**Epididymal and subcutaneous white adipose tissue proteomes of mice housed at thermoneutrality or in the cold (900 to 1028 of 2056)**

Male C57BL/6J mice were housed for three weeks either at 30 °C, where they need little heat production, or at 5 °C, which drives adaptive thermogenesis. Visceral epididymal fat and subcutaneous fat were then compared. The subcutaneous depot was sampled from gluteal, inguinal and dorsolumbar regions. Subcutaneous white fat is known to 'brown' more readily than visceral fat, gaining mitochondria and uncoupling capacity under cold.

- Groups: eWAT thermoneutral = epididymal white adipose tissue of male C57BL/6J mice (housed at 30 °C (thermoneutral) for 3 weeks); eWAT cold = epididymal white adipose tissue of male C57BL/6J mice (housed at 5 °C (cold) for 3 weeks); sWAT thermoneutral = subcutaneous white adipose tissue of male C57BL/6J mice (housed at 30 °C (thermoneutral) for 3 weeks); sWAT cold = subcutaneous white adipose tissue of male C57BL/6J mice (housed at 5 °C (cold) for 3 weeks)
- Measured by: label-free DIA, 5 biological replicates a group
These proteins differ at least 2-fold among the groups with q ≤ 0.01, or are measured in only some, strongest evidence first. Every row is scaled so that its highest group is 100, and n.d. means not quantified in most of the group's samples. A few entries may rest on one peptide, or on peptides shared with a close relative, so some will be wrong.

| symbol | protein id | protein | eWAT thermoneutral | eWAT cold | sWAT thermoneutral | sWAT cold |
| --- | --- | --- | --- | --- | --- | --- |
| Pcyt1a | P49586 | Choline-phosphate cytidylyltransferase A | 30 | 71 | 77 | 100 |
| Unc93b1 | Q8VCW4 | Protein unc-93 homolog B1 | 53 | 39 | 100 | 57 |
| Lyve1 | Q8BHC0 | Lymphatic vessel endothelial hyaluronic acid receptor 1 | 40 | 44 | 100 | 80 |
| Foxred1 | Q3TQB2 | FAD-dependent oxidoreductase domain-containing protein 1 | 39 | 66 | 41 | 100 |
| Tm4sf1 | Q64302 | Transmembrane 4 L6 family member 1 | 40 | 65 | 35 | 100 |
| Apoc1 | P34928 | Apolipoprotein C-I | 25 | 53 | 77 | 100 |
| Cbfb | Q08024 | Core-binding factor subunit beta | 44 | 36 | 100 | 65 |
| Ifi205a | Q8CGE8 | Interferon-activable protein 205-A | 46 | 36 | 100 | 61 |
| Rbmx | Q9WV02 | RNA-binding motif protein, X chromosome | 31 | 67 | 100 | 74 |
| Pcbd1 | P61458 | Pterin-4-alpha-carbinolamine dehydratase | 100 | 47 | 41 | 34 |
| Rras/Rras2 | P10833 | Ras-related protein R-Ras | 100 | 60 | 59 | 38 |
| Casp1 | P29452 | Caspase-1 | 67 | 44 | 100 | 59 |
| Vti1b | O88384 | Vesicle transport through interaction with t-SNAREs homolog 1B | 30 | 67 | 63 | 100 |
| Atp6v1d | P57746 | V-type proton ATPase subunit D | 37 | 79 | 67 | 100 |
| Engase | Q8BX80 | Cytosolic endo-beta-N-acetylglucosaminidase | 49 | 45 | 100 | 82 |
| Ddx28 | Q9CWT6 | Probable ATP-dependent RNA helicase DDX28 | 42 | 90 | 29 | 100 |
| Clmp | Q8R373 | CXADR-like membrane protein | 100 | 79 | 32 | 36 |
| Haus2 | Q9CQS9 | HAUS augmin-like complex subunit 2 | 84 | n.d. | 100 | 24 |
| Bid | P70444 | BH3-interacting domain death agonist | 100 | 67 | 61 | 42 |
| Sqle | P52019 | Squalene monooxygenase | 37 | 76 | 46 | 100 |
| Smtn | Q921U8 | Smoothelin | 26 | 100 | 58 | 61 |
| Acsm5 | Q8BGA8 | Acyl-coenzyme A synthetase ACSM5, mitochondrial | 62 | 100 | 33 | 55 |
| Sarnp | Q9D1J3 | SAP domain-containing ribonucleoprotein | 25 | 69 | 100 | 82 |
| Ada | P03958 | Adenosine deaminase | 56 | 45 | 100 | 61 |
| Ca2 | P00920 | Carbonic anhydrase 2 | 71 | 100 | 34 | 61 |
| Mtrfr | Q80VP5 | Mitochondrial translation release factor in rescue | 65 | 100 | 30 | 70 |
| Tom1l1 | Q923U0 | TOM1-like protein 1 | 100 | 73 | 40 | 48 |
| Mrpl48 | Q8JZS9 | Large ribosomal subunit protein mL48 | 34 | 50 | 45 | 100 |
| Chchd2 | Q9D1L0 | Coiled-coil-helix-coiled-coil-helix domain-containing protein 2 | 26 | 96 | 47 | 100 |
| Adipoq | Q60994 | Adiponectin | 100 | 67 | 56 | 40 |
| Alyref/Alyref2 | O08583 | THO complex subunit 4 | 26 | 56 | 100 | 81 |
| Mars2 | Q499X9 | Methionine--tRNA ligase, mitochondrial | 44 | 75 | 37 | 100 |
| Isca2 | Q9DCB8 | Iron-sulfur cluster assembly 2 homolog, mitochondrial | 43 | 72 | 43 | 100 |
| Prkcb | P68404 | Protein kinase C beta type | 53 | 33 | 100 | 57 |
| Camk1d/Camk1 | Q8BW96 | Calcium/calmodulin-dependent protein kinase type 1D | 100 | 49 | 71 | 46 |
| Mycbp2 | Q7TPH6 | E3 ubiquitin-protein ligase MYCBP2 | 100 | 47 | 78 | 37 |
| Pcyt2 | Q922E4 | Ethanolamine-phosphate cytidylyltransferase | 48 | 66 | 42 | 100 |
| Dhrs11 | Q3U0B3 | Dehydrogenase/reductase SDR family member 11 | 78 | 100 | 41 | 88 |
| Dlg5 | E9Q9R9 | Disks large homolog 5 | 23 | 34 | 38 | 100 |
| Fads2 | Q9Z0R9 | Acyl-CoA 6-desaturase | 73 | 100 | 31 | 40 |
| Tmco1 | Q921L3 | Calcium load-activated calcium channel | 56 | 83 | 45 | 100 |
| Pym1 | Q8CHP5 | Partner of Y14 and mago | 31 | 100 | 63 | 100 |
| Surf1 | P09925 | Surfeit locus protein 1 | 49 | 63 | 44 | 100 |
| Eeig2 | Q8BQS4 | EEIG family member 2 | 100 | n.d. | 54 | 30 |
| Npr2 | Q6VVW5 | Atrial natriuretic peptide receptor 2 | 100 | 76 | 49 | 30 |
| Tcof1 | O08784 | Treacle protein | 31 | 48 | 100 | 65 |
| Spon1 | Q8VCC9 | Spondin-1 | 100 | 55 | 67 | 36 |
| Lyrm9 | Q3UN90 | LYR motif-containing protein 9 | 20 | 43 | 34 | 100 |
| Fbn2 | Q61555 | Fibrillin-2 | 22 | 37 | 100 | 72 |
| Sap30l | Q5SQF8 | Histone deacetylase complex subunit SAP30L | 33 | 49 | 64 | 100 |
| Hsd17b4 | P51660 | Peroxisomal multifunctional enzyme type 2 | 87 | 100 | 43 | 80 |
| Coq3 | Q8BMS4 | Ubiquinone biosynthesis O-methyltransferase, mitochondrial | 42 | 64 | 42 | 100 |
| Mrap | Q9D159 | Melanocortin-2 receptor accessory protein | 82 | 100 | 38 | 38 |
| Synpo2 | Q91YE8 | Synaptopodin-2 | 20 | 53 | 100 | 52 |
| Col14a1 | Q80X19 | Collagen alpha-1(XIV) chain | 19 | 23 | 100 | 61 |
| Zmat2 | Q9CPW7 | Zinc finger matrin-type protein 2 | 21 | 45 | 100 | 70 |
| Cd14 | P10810 | Monocyte differentiation antigen CD14 | 100 | 70 | 77 | 39 |
| Ttyh2 | Q3TH73 | Protein tweety homolog 2 | 100 | 54 | 40 | 32 |
| Ank1 | Q02357 | Ankyrin-1 | 71 | 100 | 34 | 51 |
| Ybx3 | Q9JKB3 | Y-box-binding protein 3 | 20 | 49 | 59 | 100 |
| Slc7a10 | P63115 | Asc-type amino acid transporter 1 | 100 | 85 | 42 | 16 |
| Lamtor5 | Q9D1L9 | Ragulator complex protein LAMTOR5 | 50 | 100 | 37 | 96 |
| Tmem14c | Q9CQN6 | Transmembrane protein 14C | 52 | 84 | 43 | 100 |
| Ik | Q9Z1M8 | Protein Red | 27 | 74 | 100 | 99 |
| Camk1 | Q91YS8 | Calcium/calmodulin-dependent protein kinase type 1 | 100 | 48 | 68 | 44 |
| Dnaaf1 | Q9D2H9 | Dynein axonemal assembly factor 1 | 58 | 37 | 100 | 62 |
| Pycard | Q9EPB4 | Apoptosis-associated speck-like protein containing a CARD | 58 | 35 | 100 | 51 |
| U2af1 | Q9D883 | Splicing factor U2AF 35 kDa subunit | 33 | 75 | 100 | 80 |
| Rock2 | P70336 | Rho-associated protein kinase 2 | 100 | 64 | 71 | 47 |
| Ccr1 | P51675 | C-C chemokine receptor type 1 | 25 | n.d. | 100 | 27 |
| Crlf3 | Q9Z2L7 | Cytokine receptor-like factor 3 | 48 | 42 | 100 | 63 |
| Thbs4 | Q9Z1T2 | Thrombospondin-4 | 37 | 32 | 100 | 70 |
| Slc6a6/Slc6a2/Slc6a13 | O35316 | Sodium- and chloride-dependent taurine transporter | 100 | 41 | 55 | 37 |
| Abhd5 | Q9DBL9 | 1-acylglycerol-3-phosphate O-acyltransferase ABHD5 | 100 | 71 | 55 | 43 |
| Jund | P15066 | Transcription factor JunD | 44 | 44 | 100 | 72 |
| Gstm2/Gstm3/Gstm4 | P15626 | Glutathione S-transferase Mu 2 | 100 | 68 | 57 | 34 |
| Lyar | Q08288 | Cell growth-regulating nucleolar protein | 23 | 29 | 100 | 71 |
| Psmb10 | O35955 | Proteasome subunit beta type-10 | 61 | 43 | 100 | 57 |
| Abca1 | P41233 | Phospholipid-transporting ATPase ABCA1 | 100 | 62 | 54 | 41 |
| Rilp | Q5ND29 | Rab-interacting lysosomal protein | 46 | 62 | 40 | 100 |
| Dhrs4 | Q99LB2 | Dehydrogenase/reductase SDR family member 4 | 67 | 75 | 46 | 100 |
| Mpo/Epx | P11247 | Myeloperoxidase | 63 | 35 | 100 | 46 |
| Dock8 | Q8C147 | Dedicator of cytokinesis protein 8 | 50 | 37 | 100 | 55 |
| Epb42/F13a1 | P49222 | Protein 4.2 | 39 | 36 | 100 | 62 |
| Slc25a11 | Q9CR62 | Mitochondrial 2-oxoglutarate/malate carrier protein | 46 | 60 | 48 | 100 |
| Mrps11 | Q9DCA2 | Small ribosomal subunit protein uS11m | 42 | 68 | 45 | 100 |
| Abhd14b | Q8VCR7 | Putative protein-lysine deacylase ABHD14B | 100 | 66 | 53 | 48 |
| Luzp1 | Q8R4U7 | Leucine zipper protein 1 | 33 | 81 | 64 | 100 |
| Fads3 | Q9JJE7 | Fatty acid desaturase 3 | 100 | 66 | 45 | 29 |
| Tap2 | P36371 | Antigen peptide transporter 2 | 65 | 43 | 100 | 49 |
| Bcat2 | O35855 | Branched-chain-amino-acid aminotransferase, mitochondrial | 51 | 100 | 36 | 70 |
| Hebp1 | Q9R257 | Heme-binding protein 1 | 100 | 58 | 44 | 43 |
| Ppp1r18 | Q8BQ30 | Phostensin | 42 | 59 | 100 | 79 |
| Ptprj | Q64455 | Receptor-type tyrosine-protein phosphatase eta | 57 | 41 | 100 | 56 |
| Fkbp3 | Q62446 | Peptidyl-prolyl cis-trans isomerase FKBP3 | 33 | 79 | 78 | 100 |
| Tln2 | Q71LX4 | Talin-2 | 100 | 61 | 68 | 38 |
| Sirpa | P97797 | Tyrosine-protein phosphatase non-receptor type substrate 1 | 85 | 42 | 100 | 65 |
| Mlf1 | Q9QWV4 | Myeloid leukemia factor 1 | 100 | 41 | 24 | 31 |
| Tead1 | P30051 | Transcriptional enhancer factor TEF-1 | 99 | 100 | 64 | 33 |
| Rars2 | Q3U186 | Probable arginine--tRNA ligase, mitochondrial | 46 | 75 | 46 | 100 |
| Sorl1 | O88307 | Sortilin-related receptor | 33 | 100 | 50 | 88 |
| Plekho2 | Q8K124 | Pleckstrin homology domain-containing family O member 2 | 38 | 52 | 100 | 71 |
| Sel1l | Q9Z2G6 | Protein sel-1 homolog 1 | 100 | 58 | 59 | 46 |
| Immp1l | Q9CQU8 | Mitochondrial inner membrane protease subunit 1 | 21 | 24 | 21 | 100 |
| Ears2 | Q9CXJ1 | Nondiscriminating glutamyl-tRNA synthetase EARS2, mitochondrial | 47 | 100 | 50 | 96 |
| Hmga1 | P17095 | High mobility group protein HMG-I/HMG-Y | 21 | 36 | 100 | 60 |
| Fyb1 | O35601 | FYN-binding protein 1 | 28 | 36 | 100 | 62 |
| Tefm | Q5SSK3 | Transcription elongation factor, mitochondrial | 39 | 71 | 40 | 100 |
| Plxnb3 | Q9QY40 | Plexin-B3 | 100 | 43 | 58 | 33 |
| Mrpl30 | Q9D7N6 | Large ribosomal subunit protein uL30m | n.d. | 59 | 33 | 100 |
| Pigl | Q5SX19 | N-acetylglucosaminyl-phosphatidylinositol de-N-acetylase | 71 | 100 | 27 | 100 |
| Elmo3 | Q8BYZ7 | Engulfment and cell motility protein 3 | 100 | 54 | 27 | 22 |
| Col4a1 | P02463 | Collagen alpha-1(IV) chain | 100 | 43 | 47 | 23 |
| Scara3 | Q8C850 | Scavenger receptor class A member 3 | 48 | 31 | 100 | 82 |
| G6pdx | Q00612 | Glucose-6-phosphate 1-dehydrogenase X | 70 | 95 | 43 | 100 |
| Rbm47 | Q91WT8 | RNA-binding protein 47 | 77 | 100 | 47 | 81 |
| Sh3bp1 | P55194 | SH3 domain-binding protein 1 | 41 | 43 | 100 | 62 |
| Naaa | Q9D7V9 | N-acylethanolamine-hydrolyzing acid amidase | 59 | 46 | 100 | 71 |
| Iba57 | Q8CAK1 | Iron-sulfur cluster assembly factor IBA57, mitochondrial | 53 | 69 | 46 | 100 |
| Gtpbp8 | Q9CY28 | GTP-binding protein 8 | 41 | 89 | 45 | 100 |
| Apobr | Q8VBT6 | Apolipoprotein B receptor | 45 | 54 | 100 | 85 |
| Gnl2 | Q99LH1 | Nucleolar GTP-binding protein 2 | 100 | 18 | 36 | 25 |
| Luc7l2/Luc7l | Q7TNC4 | Putative RNA-binding protein Luc7-like 2 | 35 | 53 | 100 | 77 |
| Trip6 | Q9Z1Y4 | Thyroid receptor-interacting protein 6 | 100 | 60 | 64 | 45 |
| Thy1 | P01831 | Thy-1 membrane glycoprotein | 31 | 42 | 100 | 85 |
| Dek | Q7TNV0 | Protein DEK | 34 | 47 | 100 | 83 |
| Tgtp2/Tgtp1 | Q3T9E4 | T-cell-specific guanine nucleotide triphosphate-binding protein 2 | 66 | 43 | 100 | 80 |
| Mpeg1 | A1L314 | Macrophage-expressed gene 1 protein | 76 | 27 | 100 | 48 |
| Pfkp | Q9WUA3 | ATP-dependent 6-phosphofructokinase, platelet type | 48 | 57 | 66 | 100 |